Protein levels in human KASUMI-10 acute lymphoblastic leukemia cells after triciribine or vehicle for 6 and 24 hours

KASUMI-10 is a human acute lymphoblastic leukemia cell line. The cells were cultured with 1 µM triciribine or the DMSO vehicle, and whole-cell proteomes were measured after 6 and 24 hours. Triciribine is a purine nucleoside analog, usually described as an Akt inhibitor, although this study found no consistent suppression of Akt signalling. Adenosine kinase activates it to its monophosphate, which appears to interfere with purine synthesis, DNA replication and protein synthesis.

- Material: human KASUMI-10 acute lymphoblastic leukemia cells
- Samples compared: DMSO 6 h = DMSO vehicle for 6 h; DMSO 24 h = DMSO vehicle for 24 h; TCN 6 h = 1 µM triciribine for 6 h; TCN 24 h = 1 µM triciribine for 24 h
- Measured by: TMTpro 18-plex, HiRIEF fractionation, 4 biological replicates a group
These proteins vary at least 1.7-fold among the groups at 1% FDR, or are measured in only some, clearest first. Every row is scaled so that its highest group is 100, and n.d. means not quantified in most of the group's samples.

symbol,DMSO 6 h,DMSO 24 h,TCN 6 h,TCN 24 h
FAM133B,44,42,52,100
CHRAC1,47,100,42,81
NUCKS1,50,87,52,100
HBP1,54,59,65,100
RRM2,96,80,100,56
CEBPA,100,89,83,48
GABARAPL1,47,54,73,100
JUNB,83,64,100,57
MACROD2,100,86,94,54
FCER2,100,80,100,57
ZFP36L1,56,59,100,58
ZNF804B,57,100,56,98
RAG2,56,69,64,100
SRSF6,55,69,63,100

The ribonucleotide reductase subunit RRM2 and the transcription factor CEBPA are lowest after 24 hours of triciribine. The autophagy-related protein GABARAPL1 peaks in the same group. CHRAC1 and ZNF804B are high at 24 hours with or without the drug, so they reflect time in culture rather than treatment.